Title: Proteome of human A549 lung carcinoma cells under cisplatin compared with DMF and DMSO vehicle controls

A549 is a human lung adenocarcinoma cell line that carries wild-type p53. Here the cells were grown in culture and exposed to cisplatin, a platinum drug that crosslinks DNA and triggers DNA-damage signalling, or to one of two solvents alone. Dimethylformamide (DMF) is the vehicle used for experimental iridium anticancer complexes in the same study, and dimethyl sulfoxide (DMSO) is a second vehicle control.

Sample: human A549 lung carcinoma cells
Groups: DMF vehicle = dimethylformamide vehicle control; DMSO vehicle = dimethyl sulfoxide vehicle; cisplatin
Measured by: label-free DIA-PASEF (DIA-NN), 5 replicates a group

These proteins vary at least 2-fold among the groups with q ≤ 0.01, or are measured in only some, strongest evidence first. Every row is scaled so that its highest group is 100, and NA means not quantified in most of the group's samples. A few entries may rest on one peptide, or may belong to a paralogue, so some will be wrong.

CD70 [P32970]	DMF vehicle = 25, DMSO vehicle = 24, cisplatin = 100
FDXR [P22570]	DMF vehicle = 27, DMSO vehicle = 27, cisplatin = 100
SERPINE2 [P07093]	DMF vehicle = 19, DMSO vehicle = 14, cisplatin = 100
ARHGEF39 [Q8N4T4]	DMF vehicle = 100, DMSO vehicle = 93, cisplatin = 12
MCM6 [Q14566]	DMF vehicle = 97, DMSO vehicle = 100, cisplatin = 33
MCM2 [P49736]	DMF vehicle = 100, DMSO vehicle = 99, cisplatin = 33
TM7SF2 [O76062]	DMF vehicle = 20, DMSO vehicle = 20, cisplatin = 100
MCM4 [A0A3B3IT92]	DMF vehicle = 100, DMSO vehicle = 96, cisplatin = 33
TP53I3 [Q53FA7]	DMF vehicle = 33, DMSO vehicle = 32, cisplatin = 100
MCM7 [P33993]	DMF vehicle = 94, DMSO vehicle = 100, cisplatin = 35
MCM3 [P25205]	DMF vehicle = 98, DMSO vehicle = 100, cisplatin = 36
LRRC58 [Q96CX6]	DMF vehicle = 100, DMSO vehicle = 100, cisplatin = 29
MCM5 [P33992]	DMF vehicle = 94, DMSO vehicle = 100, cisplatin = 38
DGKA [P23743]	DMF vehicle = 26, DMSO vehicle = 26, cisplatin = 100
CDKN1A [P38936]	DMF vehicle = 16, DMSO vehicle = NA, cisplatin = 100
ATAD2 [Q6PL18]	DMF vehicle = 100, DMSO vehicle = 94, cisplatin = 36
TIPIN [Q9BVW5]	DMF vehicle = 92, DMSO vehicle = 100, cisplatin = 26
NCAPD2 [Q15021]	DMF vehicle = 100, DMSO vehicle = 100, cisplatin = 41
NCAPH [Q15003]	DMF vehicle = 100, DMSO vehicle = 92, cisplatin = 36
WDHD1 [O75717]	DMF vehicle = 99, DMSO vehicle = 100, cisplatin = 33
MKI67 [P46013]	DMF vehicle = 100, DMSO vehicle = 100, cisplatin = 36
EPS8L2 [Q9H6S3]	DMF vehicle = 42, DMSO vehicle = 41, cisplatin = 100
SERPINE1 [P05121]	DMF vehicle = 28, DMSO vehicle = 25, cisplatin = 100
POLE [Q07864]	DMF vehicle = 100, DMSO vehicle = 89, cisplatin = 28
FBXO22 [Q8NEZ5]	DMF vehicle = 41, DMSO vehicle = 41, cisplatin = 100
DHFR [P00374]	DMF vehicle = 100, DMSO vehicle = 100, cisplatin = 36
TIGAR [Q9NQ88]	DMF vehicle = 41, DMSO vehicle = 40, cisplatin = 100
HELLS [Q9NRZ9]	DMF vehicle = 98, DMSO vehicle = 100, cisplatin = 37
TTYH3 [Q9C0H2]	DMF vehicle = 39, DMSO vehicle = 40, cisplatin = 100
SPC24 [Q8NBT2]	DMF vehicle = 88, DMSO vehicle = 100, cisplatin = 37
PRIM2 [P49643]	DMF vehicle = 99, DMSO vehicle = 100, cisplatin = 42
IFI16 [Q16666]	DMF vehicle = 37, DMSO vehicle = 40, cisplatin = 100
SMC4 [Q9NTJ3]	DMF vehicle = 100, DMSO vehicle = 98, cisplatin = 46
FANCD2 [Q9BXW9]	DMF vehicle = 100, DMSO vehicle = 99, cisplatin = 35
ATAD5 [Q96QE3]	DMF vehicle = 100, DMSO vehicle = 99, cisplatin = 27
TRAM1 [Q15629]	DMF vehicle = 44, DMSO vehicle = 48, cisplatin = 100
FHL2 [Q14192]	DMF vehicle = 43, DMSO vehicle = 46, cisplatin = 100
RAP2B [P61225]	DMF vehicle = 38, DMSO vehicle = 36, cisplatin = 100
USH1C [Q9Y6N9]	DMF vehicle = 91, DMSO vehicle = 100, cisplatin = 32
CGREF1 [Q99674]	DMF vehicle = 100, DMSO vehicle = 80, cisplatin = 29
FANCI [Q9NVI1]	DMF vehicle = 100, DMSO vehicle = 99, cisplatin = 40
RRM2B [Q7LG56]	DMF vehicle = 44, DMSO vehicle = 47, cisplatin = 100
RETSAT [Q6NUM9]	DMF vehicle = 45, DMSO vehicle = 48, cisplatin = 100
SMC2 [O95347]	DMF vehicle = 100, DMSO vehicle = 97, cisplatin = 47
DHRS2 [Q13268]	DMF vehicle = 100, DMSO vehicle = 89, cisplatin = 35
LCN2 [P80188]	DMF vehicle = 38, DMSO vehicle = 43, cisplatin = 100
KIF2C [Q99661]	DMF vehicle = 82, DMSO vehicle = 100, cisplatin = 31
FANCA [O15360]	DMF vehicle = 100, DMSO vehicle = 99, cisplatin = 35
DDB2 [Q92466]	DMF vehicle = 45, DMSO vehicle = 46, cisplatin = 100
UBE2T [Q9NPD8]	DMF vehicle = 100, DMSO vehicle = 99, cisplatin = 42
CDCA2 [Q69YH5]	DMF vehicle = 99, DMSO vehicle = 100, cisplatin = 36
NADSYN1 [Q6IA69]	DMF vehicle = 46, DMSO vehicle = 48, cisplatin = 100
XRCC3 [O43542]	DMF vehicle = 98, DMSO vehicle = 100, cisplatin = 41
HGSNAT [Q68CP4]	DMF vehicle = 39, DMSO vehicle = 39, cisplatin = 100
ANXA8L1 [Q5VT79]	DMF vehicle = 43, DMSO vehicle = 45, cisplatin = 100
CENPK [Q9BS16]	DMF vehicle = 77, DMSO vehicle = 100, cisplatin = 28
EPHA2 [P29317]	DMF vehicle = 48, DMSO vehicle = 48, cisplatin = 100
SYNPO [Q8N3V7]	DMF vehicle = 44, DMSO vehicle = 43, cisplatin = 100
DUT [P33316]	DMF vehicle = 91, DMSO vehicle = 100, cisplatin = 41
NCAPG [Q9BPX3]	DMF vehicle = 96, DMSO vehicle = 100, cisplatin = 47
MASTL [Q96GX5]	DMF vehicle = 100, DMSO vehicle = 98, cisplatin = 40
GINS3 [Q9BRX5]	DMF vehicle = 100, DMSO vehicle = 94, cisplatin = 48
HLTF [Q14527]	DMF vehicle = 98, DMSO vehicle = 100, cisplatin = 49
FBXO44 [Q9H4M3]	DMF vehicle = 34, DMSO vehicle = 43, cisplatin = 100
YIF1A [O95070]	DMF vehicle = 38, DMSO vehicle = 37, cisplatin = 100
CDK6 [Q00534]	DMF vehicle = 93, DMSO vehicle = 100, cisplatin = 42
GAMT [Q14353]	DMF vehicle = 50, DMSO vehicle = 51, cisplatin = 100
KRT19 [P08727]	DMF vehicle = 50, DMSO vehicle = 50, cisplatin = 100
TIMELESS [Q9UNS1]	DMF vehicle = 100, DMSO vehicle = 98, cisplatin = 33
GINS4 [Q9BRT9]	DMF vehicle = 100, DMSO vehicle = 97, cisplatin = 43
PRIM1 [P49642]	DMF vehicle = 100, DMSO vehicle = 72, cisplatin = 33
CNIH1 [O95406]	DMF vehicle = 34, DMSO vehicle = 41, cisplatin = 100
BAX [Q07812]	DMF vehicle = 51, DMSO vehicle = 46, cisplatin = 100
SERPINB1 [P30740]	DMF vehicle = 79, DMSO vehicle = 100, cisplatin = 45
DNMT1 [P26358]	DMF vehicle = 100, DMSO vehicle = 98, cisplatin = 50
CDA [P32320]	DMF vehicle = 41, DMSO vehicle = 46, cisplatin = 100
UHRF1 [Q96T88]	DMF vehicle = 91, DMSO vehicle = 100, cisplatin = 45
RIOX2 [Q8IUF8]	DMF vehicle = 94, DMSO vehicle = 100, cisplatin = 47
MICALL1 [Q8N3F8]	DMF vehicle = 42, DMSO vehicle = 35, cisplatin = 100
POLA2 [Q14181]	DMF vehicle = 98, DMSO vehicle = 100, cisplatin = 46
AURKB [Q96GD4]	DMF vehicle = 91, DMSO vehicle = 100, cisplatin = 34
SPAG5 [Q96R06]	DMF vehicle = 100, DMSO vehicle = 74, cisplatin = 32
LIPE [Q05469]	DMF vehicle = 79, DMSO vehicle = 100, cisplatin = 33
PTPRS [Q13332]	DMF vehicle = 46, DMSO vehicle = 40, cisplatin = 100
KCTD21 [Q4G0X4]	DMF vehicle = 32, DMSO vehicle = 35, cisplatin = 100
COL7A1 [Q02388]	DMF vehicle = 49, DMSO vehicle = 46, cisplatin = 100
RAD54B [Q9Y620]	DMF vehicle = 100, DMSO vehicle = 85, cisplatin = 43
KIF23 [Q02241]	DMF vehicle = 100, DMSO vehicle = 95, cisplatin = 45
TBC1D31 [Q96DN5]	DMF vehicle = 100, DMSO vehicle = 97, cisplatin = 43
HIRIP3 [Q9BW71]	DMF vehicle = 100, DMSO vehicle = 99, cisplatin = 47
WRAP53 [Q9BUR4]	DMF vehicle = 100, DMSO vehicle = 97, cisplatin = 50
PBK [Q96KB5]	DMF vehicle = 98, DMSO vehicle = 100, cisplatin = 46
BUB1 [O43683]	DMF vehicle = 100, DMSO vehicle = 94, cisplatin = 45
PRKAG2 [Q9UGJ0]	DMF vehicle = 39, DMSO vehicle = 48, cisplatin = 100
PEA15 [Q15121]	DMF vehicle = 49, DMSO vehicle = 59, cisplatin = 100
DLGAP5 [Q15398]	DMF vehicle = 97, DMSO vehicle = 100, cisplatin = 46
TSPAN6 [O43657]	DMF vehicle = 49, DMSO vehicle = 51, cisplatin = 100
PCMTD1 [Q96MG8]	DMF vehicle = 62, DMSO vehicle = 45, cisplatin = 100
CBS [P35520]	DMF vehicle = 100, DMSO vehicle = 99, cisplatin = 49
ECT2 [Q9H8V3]	DMF vehicle = 94, DMSO vehicle = 100, cisplatin = 47
SCARB1 [A0A7P0T9B3]	DMF vehicle = 46, DMSO vehicle = 45, cisplatin = 100
MFGE8 [Q08431]	DMF vehicle = 47, DMSO vehicle = 43, cisplatin = 100
SLC7A1 [P30825]	DMF vehicle = 95, DMSO vehicle = 100, cisplatin = 47
ZNF706 [Q9Y5V0]	DMF vehicle = 86, DMSO vehicle = 100, cisplatin = 49
CHRAC1 [Q9NRG0]	DMF vehicle = 100, DMSO vehicle = 93, cisplatin = 42
TMEM68 [Q96MH6]	DMF vehicle = 48, DMSO vehicle = 51, cisplatin = 100
DPYSL4 [O14531]	DMF vehicle = 44, DMSO vehicle = 39, cisplatin = 100
S100A3 [P33764]	DMF vehicle = 47, DMSO vehicle = 53, cisplatin = 100
GPC1 [P35052]	DMF vehicle = 56, DMSO vehicle = 48, cisplatin = 100
PEG10 [Q86TG7]	DMF vehicle = 100, DMSO vehicle = 100, cisplatin = 40
SSNA1 [O43805]	DMF vehicle = 86, DMSO vehicle = 100, cisplatin = 45
TRIML2 [Q8N7C3]	DMF vehicle = 48, DMSO vehicle = 39, cisplatin = 100
SHPK [Q9UHJ6]	DMF vehicle = 96, DMSO vehicle = 100, cisplatin = 47
HNF1A [P20823]	DMF vehicle = 84, DMSO vehicle = 100, cisplatin = 44
TGFBI [Q15582]	DMF vehicle = 52, DMSO vehicle = 47, cisplatin = 100
FTL [P02792]	DMF vehicle = 48, DMSO vehicle = 49, cisplatin = 100
CAV2 [P51636]	DMF vehicle = 48, DMSO vehicle = 45, cisplatin = 100
BCAS1 [O75363]	DMF vehicle = 91, DMSO vehicle = 100, cisplatin = 50
NDUFA11 [Q86Y39]	DMF vehicle = 45, DMSO vehicle = 60, cisplatin = 100
RACGAP1 [Q9H0H5]	DMF vehicle = 100, DMSO vehicle = 95, cisplatin = 48
TMEM14C [Q9P0S9]	DMF vehicle = 38, DMSO vehicle = 39, cisplatin = 100
SERPINB6 [P35237]	DMF vehicle = 51, DMSO vehicle = 100, cisplatin = 32
TEDC2 [Q7L2K0]	DMF vehicle = 87, DMSO vehicle = 100, cisplatin = 47
RMI2 [Q96E14]	DMF vehicle = 100, DMSO vehicle = 92, cisplatin = 47
NPEPL1 [Q8NDH3]	DMF vehicle = 50, DMSO vehicle = 51, cisplatin = 100
PRODH [O43272]	DMF vehicle = 49, DMSO vehicle = 53, cisplatin = 100
TBC1D2 [Q9BYX2]	DMF vehicle = 48, DMSO vehicle = 51, cisplatin = 100
H1-3 [P16402]	DMF vehicle = 100, DMSO vehicle = 84, cisplatin = 48
KLF13 [Q9Y2Y9]	DMF vehicle = 100, DMSO vehicle = 97, cisplatin = 49
LZTS2 [Q9BRK4]	DMF vehicle = 66, DMSO vehicle = 36, cisplatin = 100
SAMD9 [Q5K651]	DMF vehicle = 46, DMSO vehicle = 63, cisplatin = 100
CENPX [A8MT69]	DMF vehicle = 85, DMSO vehicle = 100, cisplatin = 38
ANLN [Q9NQW6]	DMF vehicle = 100, DMSO vehicle = 77, cisplatin = 45
CARD6 [Q9BX69]	DMF vehicle = 56, DMSO vehicle = 49, cisplatin = 100
GBP2 [P32456]	DMF vehicle = 48, DMSO vehicle = 52, cisplatin = 100
POLA1 [P09884]	DMF vehicle = 100, DMSO vehicle = 92, cisplatin = 45
C2orf72 [A6NCS6]	DMF vehicle = 100, DMSO vehicle = 99, cisplatin = 49
CTDSP1 [H7C1Z7]	DMF vehicle = 100, DMSO vehicle = 80, cisplatin = 37
BAAT [Q14032]	DMF vehicle = 66, DMSO vehicle = 48, cisplatin = 100
TRIM3 [O75382]	DMF vehicle = 43, DMSO vehicle = 73, cisplatin = 100
MIS18BP1 [Q6P0N0]	DMF vehicle = 100, DMSO vehicle = 63, cisplatin = 38
LGALS4 [P56470]	DMF vehicle = 78, DMSO vehicle = 100, cisplatin = 37
CLK3 [P49761]	DMF vehicle = 77, DMSO vehicle = 100, cisplatin = 44
NSD2 [O96028]	DMF vehicle = 82, DMSO vehicle = 100, cisplatin = 41
BBC3 [Q9BXH1]	DMF vehicle = 51, DMSO vehicle = 42, cisplatin = 100
DUSP14 [O95147]	DMF vehicle = 49, DMSO vehicle = 56, cisplatin = 100
PEX14 [O75381]	DMF vehicle = 67, DMSO vehicle = 43, cisplatin = 100
TMA7 [Q9Y2S6]	DMF vehicle = 100, DMSO vehicle = 82, cisplatin = 49
HNF4A [P41235]	DMF vehicle = 100, DMSO vehicle = 88, cisplatin = 47
HYKK [A2RU49]	DMF vehicle = 100, DMSO vehicle = 88, cisplatin = 49
RABL2A [Q9UBK7]	DMF vehicle = 61, DMSO vehicle = 43, cisplatin = 100
KCNN4 [O15554]	DMF vehicle = 49, DMSO vehicle = 49, cisplatin = 100
SLC9A6 [Q92581]	DMF vehicle = 96, DMSO vehicle = 100, cisplatin = 47
NSL1 [Q96IY1]	DMF vehicle = 100, DMSO vehicle = 73, cisplatin = 47
SDHC [Q99643]	DMF vehicle = 75, DMSO vehicle = 100, cisplatin = 46
GINS2 [Q9Y248]	DMF vehicle = 84, DMSO vehicle = 100, cisplatin = 45
GMEB1 [Q9Y692]	DMF vehicle = 85, DMSO vehicle = 100, cisplatin = 44
PGPEP1 [Q9NXJ5]	DMF vehicle = 47, DMSO vehicle = 53, cisplatin = 100
ARFRP1 [Q13795]	DMF vehicle = 52, DMSO vehicle = 49, cisplatin = 100
TTK [P33981]	DMF vehicle = 100, DMSO vehicle = 61, cisplatin = 47
GXYLT1 [Q4G148]	DMF vehicle = 65, DMSO vehicle = 48, cisplatin = 100
GLIPR2 [Q9H4G4]	DMF vehicle = 49, DMSO vehicle = 57, cisplatin = 100
AMPD3 [Q01432]	DMF vehicle = NA, DMSO vehicle = 49, cisplatin = 100
COMMD1 [Q8N668]	DMF vehicle = 72, DMSO vehicle = 49, cisplatin = 100
SKA2 [Q8WVK7]	DMF vehicle = 100, DMSO vehicle = 89, cisplatin = 49
SPC25 [Q9HBM1]	DMF vehicle = 77, DMSO vehicle = 100, cisplatin = 49
ATF6B [Q99941]	DMF vehicle = 100, DMSO vehicle = 67, cisplatin = 41
WRN [Q14191]	DMF vehicle = 100, DMSO vehicle = 94, cisplatin = 49
BRD9 [Q9H8M2]	DMF vehicle = 100, DMSO vehicle = 77, cisplatin = 49
MBD4 [O95243]	DMF vehicle = 75, DMSO vehicle = 100, cisplatin = 47
JADE1 [Q6IE81]	DMF vehicle = 72, DMSO vehicle = 100, cisplatin = 49

Known p53 target genes, including CDKN1A (p21), TP53I3 (PIG3), FDXR, TIGAR and FBXO22, are highest under cisplatin, and CDKN1A was not detected in the DMSO group. DNA replication and proliferation proteins move the other way: the MCM2–7 helicase subunits, GINS2, POLE, TIPIN and MKI67 are at roughly a quarter to a half of their vehicle levels. This fits a p53-driven arrest of cell-cycle progression and DNA replication. The two vehicle groups are nearly identical to each other.